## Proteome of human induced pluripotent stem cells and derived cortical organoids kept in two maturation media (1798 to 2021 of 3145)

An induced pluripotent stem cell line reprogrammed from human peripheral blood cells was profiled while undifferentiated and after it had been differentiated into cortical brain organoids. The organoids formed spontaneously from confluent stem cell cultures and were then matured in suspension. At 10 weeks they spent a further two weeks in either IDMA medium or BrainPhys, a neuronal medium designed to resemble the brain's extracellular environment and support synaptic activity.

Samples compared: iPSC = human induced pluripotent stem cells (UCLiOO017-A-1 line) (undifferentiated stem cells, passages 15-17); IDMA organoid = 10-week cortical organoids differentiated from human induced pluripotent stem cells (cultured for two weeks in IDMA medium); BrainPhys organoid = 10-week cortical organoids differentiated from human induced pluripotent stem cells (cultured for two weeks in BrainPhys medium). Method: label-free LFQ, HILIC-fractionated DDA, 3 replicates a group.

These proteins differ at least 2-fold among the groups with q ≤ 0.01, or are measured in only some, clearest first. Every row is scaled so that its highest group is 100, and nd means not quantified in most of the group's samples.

| symbol | protein | iPSC | IDMA organoid | BrainPhys organoid |
| --- | --- | --- | --- | --- |
| QARS1 | Glutamine--tRNA ligase | 100 | 37 | 42 |
| SDHB | Succinate dehydrogenase [ubiquinone] iron-sulfur subunit, mitochondrial | 34 | 73 | 100 |
| STK39 | STE20/SPS1-related proline-alanine-rich protein kinase | 26 | 79 | 100 |
| ABCF1 | ATP-binding cassette sub-family F member 1 | 100 | 35 | 40 |
| NR2C2 | Nuclear receptor subfamily 2 group C member 2 | 29 | 100 | nd |
| AP2S1 | AP-2 complex subunit sigma | 23 | 76 | 100 |
| GLOD4 | Glyoxalase domain-containing protein 4 | 37 | 100 | 39 |
| HNRNPA1/HNRNPA1L2 | Heterogeneous nuclear ribonucleoprotein A1 | 100 | 39 | 37 |
| SLIRP | SRA stem-loop-interacting RNA-binding protein, mitochondrial | 100 | 36 | 69 |
| NFIA | Nuclear factor 1 A-type | nd | 100 | 21 |
| TBPL1 | TATA box-binding protein-like 1 | 26 | 43 | 100 |
| B4GALT4 | Beta-1,4-galactosyltransferase 4 | 100 | 29 | 31 |
| UQCRB | Cytochrome b-c1 complex subunit 7 | 29 | 59 | 100 |
| MCCC1 | Methylcrotonoyl-CoA carboxylase subunit alpha, mitochondrial | 34 | 57 | 100 |
| FAAH | Fatty-acid amide hydrolase 1 | nd | 25 | 100 |
| PNO1 | RNA-binding protein PNO1 | 100 | 28 | 31 |
| RPL23 | Large ribosomal subunit protein uL14 | 100 | 41 | 31 |
| INTS5 | Integrator complex subunit 5 | 100 | 44 | 26 |
| CDK16 | Cyclin-dependent kinase 16 | 30 | 100 | 61 |
| ADD1 | Alpha-adducin | 37 | 100 | 66 |
| RNF40 | E3 ubiquitin-protein ligase BRE1B | 100 | 46 | 32 |
| ECHS1 | Enoyl-CoA hydratase, mitochondrial | 31 | 58 | 100 |
| DOCK4 | Dedicator of cytokinesis protein 4 | 25 | 51 | 100 |
| MACROH2A1 | Core histone macro-H2A.1 | 39 | 100 | 91 |
| DCUN1D5 | DCN1-like protein 5 | 100 | 32 | 43 |
| MCU | Calcium uniporter protein, mitochondrial | 37 | 49 | 100 |
| SNU13 | NHP2-like protein 1 | 100 | 58 | 36 |
| PGLS | 6-phosphogluconolactonase | 37 | 100 | 77 |
| NAA30 | N-alpha-acetyltransferase 30 | 100 | 59 | 31 |
| CSTF3 | Cleavage stimulation factor subunit 3 | 100 | 39 | 32 |
| NIT1 | Deaminated glutathione amidase | 34 | 92 | 100 |
| PWP2 | Periodic tryptophan protein 2 homolog | 100 | 30 | 27 |
| PPIE | Peptidyl-prolyl cis-trans isomerase E | 100 | 48 | 33 |
| NUP58 | Nucleoporin p58/p45 | 100 | 75 | 34 |
| PDS5A | Sister chromatid cohesion protein PDS5 homolog A | 100 | 41 | 31 |
| TPD52L2 | Tumor protein D54 | 100 | 37 | 31 |
| EXOSC6 | Exosome complex component MTR3 | 100 | 34 | 31 |
| HIRIP3 | HIRA-interacting protein 3 | 100 | 31 | nd |
| TSG101 | Tumor susceptibility gene 101 protein | 33 | 100 | 65 |
| ANXA6 | Annexin A6 | 33 | 44 | 100 |
| PABPN1 | Polyadenylate-binding protein 2 | 100 | 40 | 36 |
| PRPSAP2 | Phosphoribosyl pyrophosphate synthase-associated protein 2 | 38 | 100 | 84 |
| PDRG1 | p53 and DNA damage-regulated protein 1 | 100 | 57 | 28 |
| CDC42BPB | Serine/threonine-protein kinase MRCK beta | 39 | 100 | 90 |
| SARS1 | Serine--tRNA ligase, cytoplasmic | 40 | 72 | 100 |
| PCDHB2 | Protocadherin beta-2 | 23 | 100 | 30 |
| NACA | Nascent polypeptide-associated complex subunit alpha | 100 | 32 | 38 |
| FAM117B | Protein FAM117B | 30 | 100 | nd |
| GADD45GIP1 | Large ribosomal subunit protein mL64 | 100 | 25 | 36 |
| GOLPH3L | Golgi phosphoprotein 3-like | 100 | 27 | nd |
| PPP4R3A | Serine/threonine-protein phosphatase 4 regulatory subunit 3A | 100 | 30 | 29 |
| NQO2 | Ribosyldihydronicotinamide dehydrogenase [quinone] | 100 | 30 | 30 |
| DYNC1LI1 | Cytoplasmic dynein 1 light intermediate chain 1 | 41 | 100 | 83 |
| PDIA4 | Protein disulfide-isomerase A4 | 100 | 38 | 38 |
| ENOPH1 | Enolase-phosphatase E1 | 29 | 86 | 100 |
| NUMBL | Numb-like protein | 34 | 100 | 47 |
| BAIAP2 | BAR/IMD domain-containing adapter protein 2 | 37 | 100 | 42 |
| SLC4A4 | Electrogenic sodium bicarbonate cotransporter 1 | nd | 100 | 30 |
| MTPAP | Poly(A) RNA polymerase, mitochondrial | 100 | 26 | 60 |
| CLGN | Calmegin | nd | 33 | 100 |
| ABI2 | Abl interactor 2 | 37 | 100 | 65 |
| ABCF3 | ATP-binding cassette sub-family F member 3 | 100 | 34 | 55 |
| BCLAF1 | Bcl-2-associated transcription factor 1 | 100 | 63 | 38 |
| AASDHPPT | L-aminoadipate-semialdehyde dehydrogenase-phosphopantetheinyl transferase | 37 | 100 | 68 |
| ODR4 | Protein odr-4 homolog | 31 | 52 | 100 |
| TUBGCP2 | Gamma-tubulin complex component 2 | 100 | 43 | 29 |
| ABCF2 | ATP-binding cassette sub-family F member 2 | 100 | 38 | 32 |
| RPS25 | Small ribosomal subunit protein eS25 | 100 | 22 | 25 |
| LMNB2 | Lamin-B2 | 84 | 100 | 38 |
| EED | Polycomb protein EED | 100 | 25 | 31 |
| PLD3 | 5'-3' exonuclease PLD3 | 35 | 62 | 100 |
| TUBGCP3 | Gamma-tubulin complex component 3 | 100 | 46 | 32 |
| ZNF512 | Zinc finger protein 512 | 39 | 100 | 87 |
| TARBP2 | RISC-loading complex subunit TARBP2 | 100 | 33 | 34 |
| COQ7 | NADPH-dependent 3-demethoxyubiquinone 3-hydroxylase, mitochondrial | 33 | 100 | 92 |
| VPS29 | Vacuolar protein sorting-associated protein 29 | 36 | 78 | 100 |
| CA2 | Carbonic anhydrase 2 | 24 | 30 | 100 |
| PBX1 | Pre-B-cell leukemia transcription factor 1 | 31 | 100 | 59 |
| PPP1R12C | Protein phosphatase 1 regulatory subunit 12C | 53 | 100 | 31 |
| PRKACA | cAMP-dependent protein kinase catalytic subunit alpha | 32 | 100 | 91 |
| RAB31 | Ras-related protein Rab-31 | 26 | 74 | 100 |
| MAPRE3 | Microtubule-associated protein RP/EB family member 3 | nd | 100 | 33 |
| HABP4 | Intracellular hyaluronan-binding protein 4 | 29 | 100 | 85 |
| IPO8 | Importin-8 | 100 | 28 | 24 |
| PAK3 | Serine/threonine-protein kinase PAK 3 | nd | 100 | 38 |
| NUDCD1 | NudC domain-containing protein 1 | 100 | 31 | 38 |
| MTHFR | Methylenetetrahydrofolate reductase (NADPH) | 33 | 62 | 100 |
| EEFSEC | Selenocysteine-specific elongation factor | 37 | 64 | 100 |
| SMARCD1 | SWI/SNF-related matrix-associated actin-dependent regulator of chromatin subfamily D member 1 | 100 | 47 | 34 |
| SMARCB1 | SWI/SNF-related matrix-associated actin-dependent regulator of chromatin subfamily B member 1 | 100 | 53 | 34 |
| XRCC6 | X-ray repair cross-complementing protein 6 | 100 | 50 | 38 |
| RPS3A | Small ribosomal subunit protein eS1 | 100 | 36 | 37 |
| GRSF1 | G-rich sequence factor 1 | 100 | 25 | 28 |
| DPH5 | Diphthine methyl ester synthase | 100 | 27 | 61 |
| USP13 | Ubiquitin carboxyl-terminal hydrolase 13 | 100 | 30 | nd |
| HDAC5 | Histone deacetylase 5 | 39 | 100 | 25 |
| CFL1 | Cofilin-1 | 34 | 100 | 100 |
| PIN1 | Peptidyl-prolyl cis-trans isomerase NIMA-interacting 1 | 32 | 100 | 47 |
| BLMH | Bleomycin hydrolase | 39 | 71 | 100 |
| ARPC5 | Actin-related protein 2/3 complex subunit 5 | 31 | 100 | 48 |
| MAGED4 | Melanoma-associated antigen D4 | 94 | 100 | 36 |
| RFK | Riboflavin kinase | 36 | 100 | 68 |
| HSPA13 | Heat shock 70 kDa protein 13 | 35 | 87 | 100 |
| NUP107 | Nuclear pore complex protein Nup107 | 100 | 35 | 36 |
| ATP5PO | ATP synthase peripheral stalk subunit OSCP, mitochondrial | 38 | 84 | 100 |
| HARS2 | Histidine--tRNA ligase, mitochondrial | 38 | 39 | 100 |
| RBMX2 | RNA-binding motif protein, X-linked 2 | 100 | 28 | nd |
| MAP4K3 | Mitogen-activated protein kinase kinase kinase kinase 3 | 100 | 55 | 30 |
| NCKIPSD | NCK-interacting protein with SH3 domain | 100 | 27 | 36 |
| CCDC134 | Coiled-coil domain-containing protein 134 | 100 | 34 | 55 |
| MRPS7 | Small ribosomal subunit protein uS7m | 100 | 26 | 65 |
| BRD1 | Bromodomain-containing protein 1 | 100 | 31 | 30 |
| MAGT1 | Dolichyl-diphosphooligosaccharide--protein glycosyltransferase subunit MAGT1 | 100 | 31 | 47 |
| LCMT1 | Leucine carboxyl methyltransferase 1 | 38 | 100 | 90 |
| ARFGAP3 | ADP-ribosylation factor GTPase-activating protein 3 | 65 | 100 | 34 |
| NDUFS1 | NADH-ubiquinone oxidoreductase 75 kDa subunit, mitochondrial | 42 | 83 | 100 |
| RMND1 | Required for meiotic nuclear division protein 1 homolog | 25 | 54 | 100 |
| NAPG | Gamma-soluble NSF attachment protein | 34 | 70 | 100 |
| RRAS2 | Ras-related protein R-Ras2 | 29 | 76 | 100 |
| BNIP3L | BCL2/adenovirus E1B 19 kDa protein-interacting protein 3-like | 26 | 100 | 56 |
| PSMD14 | 26S proteasome non-ATPase regulatory subunit 14 | 23 | 44 | 100 |
| UBE4B | Ubiquitin conjugation factor E4 B | 100 | 38 | 41 |
| ACOT9 | Acyl-coenzyme A thioesterase 9, mitochondrial | 39 | 89 | 100 |
| VEZT | Vezatin | 36 | 36 | 100 |
| EXOC6B | Exocyst complex component 6B | 39 | 100 | 98 |
| RAP1GAP2 | Rap1 GTPase-activating protein 2 | 26 | 80 | 100 |
| ARPC1A | Actin related protein 2/3 complex subunit 1A | 29 | 100 | 80 |
| XPR1 | Solute carrier family 53 member 1 | 29 | 66 | 100 |
| RAB18 | Ras-related protein Rab-18 | 36 | 100 | 95 |
| RPA1 | Replication protein A 70 kDa DNA-binding subunit | 100 | 45 | 28 |
| ZFPL1 | Zinc finger protein-like 1 | 29 | 100 | 37 |
| XRCC1 | DNA repair protein XRCC1 | 100 | 53 | 25 |
| PPP1R2/PPP1R2B | Protein phosphatase inhibitor 2 | 100 | 65 | 24 |
| MAZ | Myc-associated zinc finger protein | 100 | 34 | nd |
| HSPBP1 | Hsp70-binding protein 1 | 100 | 38 | 33 |
| UQCRH | Cytochrome b-c1 complex subunit 6, mitochondrial | 25 | 40 | 100 |
| SNX9 | Sorting nexin-9 | 100 | 51 | 32 |
| CTTNBP2 | Cortactin-binding protein 2 | 34 | 100 | 73 |
| LYPLAL1 | Lysophospholipase-like protein 1 | 37 | 100 | 76 |
| TDRD3 | Tudor domain-containing protein 3 | 100 | 28 | nd |
| HDGF | Hepatoma-derived growth factor | 100 | 87 | 35 |
| AHCYL1 | S-adenosylhomocysteine hydrolase-like protein 1 | 37 | 63 | 100 |
| ALDH16A1 | Aldehyde dehydrogenase family 16 member A1 | 100 | 35 | 39 |
| AAK1 | AP2-associated protein kinase 1 | 31 | 92 | 100 |
| CYTH2 | Cytohesin-2 | 35 | 100 | 83 |
| YWHAH | 14-3-3 protein eta | 37 | 100 | 52 |
| LAS1L | Ribosomal biogenesis protein LAS1L | 100 | 29 | 51 |
| POM121 | Nuclear envelope pore membrane protein POM 121 | 100 | 29 | nd |
| ADPGK | ADP-dependent glucokinase | 71 | 26 | 100 |
| DVL2 | Segment polarity protein dishevelled homolog DVL-2 | 100 | 51 | 28 |
| TTC5 | Tetratricopeptide repeat protein 5 | 38 | 99 | 100 |
| PGM2 | Phosphopentomutase | 100 | 54 | 33 |
| PSMB6 | Proteasome subunit beta type-6 | 100 | 54 | 34 |
| DHRS11 | Dehydrogenase/reductase SDR family member 11 | 100 | 31 | nd |
| CELF1 | CUGBP Elav-like family member 1 | 34 | 89 | 100 |
| PLOD3 | Multifunctional procollagen lysine hydroxylase and glycosyltransferase LH3 | 100 | 63 | 34 |
| PSPH | Phosphoserine phosphatase | 100 | 34 | 39 |
| CUX1 | Protein CASP | 100 | 36 | nd |
| VPS39 | Vam6/Vps39-like protein | 35 | 66 | 100 |
| SLC27A1 | Long-chain fatty acid transport protein 1 | 28 | 97 | 100 |
| NUP155 | Nuclear pore complex protein Nup155 | 100 | 35 | 49 |
| CCDC90B | Coiled-coil domain-containing protein 90B, mitochondrial | 32 | 91 | 100 |
| MTPN | Myotrophin | 28 | 100 | 87 |
| MED12 | Mediator of RNA polymerase II transcription subunit 12 | 100 | 37 | nd |
| REPS1 | RalBP1-associated Eps domain-containing protein 1 | 100 | 51 | 35 |
| CPD | Carboxypeptidase D | 100 | 48 | 31 |
| LARS1 | Leucine--tRNA ligase, cytoplasmic | 100 | 45 | 43 |
| FAU | Ubiquitin-like FUBI-ribosomal protein eS30 fusion protein | 100 | 35 | nd |
| CBX1 | Chromobox protein homolog 1 | 100 | 89 | 37 |
| DBNL | Drebrin-like protein | 37 | 100 | 88 |
| RICTOR | Rapamycin-insensitive companion of mTOR | 100 | 30 | 40 |
| GALM | Galactose mutarotase | 100 | 38 | 31 |
| GRK2 | Beta-adrenergic receptor kinase 1 | 40 | 100 | 90 |
| MLYCD | Malonyl-CoA decarboxylase, mitochondrial | 27 | 67 | 100 |
| COX4I1 | Cytochrome c oxidase subunit 4 isoform 1, mitochondrial | 36 | 66 | 100 |
| ALG9 | Alpha-1,2-mannosyltransferase ALG9 | 35 | 76 | 100 |
| SMS | Spermine synthase | 31 | 73 | 100 |
| NOVA1 | RNA-binding protein Nova-1 | nd | 100 | 38 |
| PRDX3 | Thioredoxin-dependent peroxide reductase, mitochondrial | 30 | 88 | 100 |
| DDX3X | ATP-dependent RNA helicase DDX3X | 100 | 49 | 43 |
| UPF3B | Regulator of nonsense transcripts 3B | 100 | 39 | nd |
| AKR1B1 | Aldo-keto reductase family 1 member B1 | 40 | 100 | 82 |
| KIAA1549 | UPF0606 protein KIAA1549 | nd | 100 | 46 |
| ATP5ME | ATP synthase F(0) complex subunit e, mitochondrial | 30 | 53 | 100 |
| RBM12 | RNA-binding protein 12 | 100 | 67 | 34 |
| HNRNPA3 | Heterogeneous nuclear ribonucleoprotein A3 | 100 | 47 | 37 |
| SEMA4G | Semaphorin-4G | nd | 100 | 33 |
| LRRC57 | Leucine-rich repeat-containing protein 57 | 32 | 100 | 40 |
| NQO1 | NAD(P)H dehydrogenase [quinone] 1 | 48 | 35 | 100 |
| SEL1L | Protein sel-1 homolog 1 | 37 | 78 | 100 |
| SH3GL1 | Endophilin-A2 | 38 | 100 | 69 |
| DGLUCY | D-glutamate cyclase, mitochondrial | 28 | 94 | 100 |
| ANP32E | Acidic leucine-rich nuclear phosphoprotein 32 family member E | 100 | 26 | 29 |
| CWF19L1 | CWF19-like protein 1 | 100 | 35 | nd |
| REPIN1 | DNA-binding protein REPIN1 | 100 | 33 | nd |
| ARHGEF11 | Rho guanine nucleotide exchange factor 11 | 35 | 100 | 57 |
| HADHB | Trifunctional enzyme subunit beta, mitochondrial | 40 | 73 | 100 |
| SUGP2 | SURP and G-patch domain-containing protein 2 | 39 | 100 | 72 |
| PEA15 | Astrocytic phosphoprotein PEA-15 | 36 | 100 | 63 |
| USP48 | Ubiquitin carboxyl-terminal hydrolase 48 | 100 | 39 | 33 |
| RHEB | GTP-binding protein Rheb | 41 | 89 | 100 |
| ACLY | ATP-citrate synthase | 100 | 55 | 39 |
| TUBG1/TUBG2 | Tubulin gamma-1 chain | 100 | 36 | 36 |
| GALK1 | Galactokinase | 35 | 73 | 100 |
| MTX2 | Metaxin-2 | 36 | 83 | 100 |
| GOLGA3 | Golgin subfamily A member 3 | 39 | 100 | 50 |
| XRCC4 | DNA repair protein XRCC4 | 100 | 47 | 25 |
| RNF20 | E3 ubiquitin-protein ligase BRE1A | 100 | 43 | 41 |
| IKBKG | NF-kappa-B essential modulator | 100 | 35 | nd |
| KHDRBS2 | KH domain-containing, RNA-binding, signal transduction-associated protein 2 | 37 | 100 | 30 |
| EXOC8 | Exocyst complex component 8 | 37 | 100 | 85 |
| SEPTIN7 | Septin-7 | 34 | 84 | 100 |
| CTNNB1 | Catenin beta-1 | 43 | 100 | 73 |
| LYN | Tyrosine-protein kinase Lyn | 100 | 46 | 33 |
| POLR2B | DNA-directed RNA polymerase II subunit RPB2 | 100 | 55 | 37 |
| CLCN7 | H(+)/Cl(-) exchange transporter 7 | 35 | 62 | 100 |
| MAP2K6 | Dual specificity mitogen-activated protein kinase kinase 6 | 36 | 68 | 100 |
| ARPP19 | cAMP-regulated phosphoprotein 19 | 100 | 45 | 29 |
| ERC1 | ELKS/Rab6-interacting/CAST family member 1 | 34 | 100 | 77 |
| RANBP3 | Ran-binding protein 3 | 100 | 54 | 28 |
| DIS3L2 | DIS3-like exonuclease 2 | 41 | 100 | 88 |
| SEC11A | Signal peptidase complex catalytic subunit SEC11A | 32 | 50 | 100 |
| SEC63 | Translocation protein SEC63 homolog | 100 | 40 | 41 |
| GFPT1 | Glutamine--fructose-6-phosphate aminotransferase [isomerizing] 1 | 100 | 45 | 35 |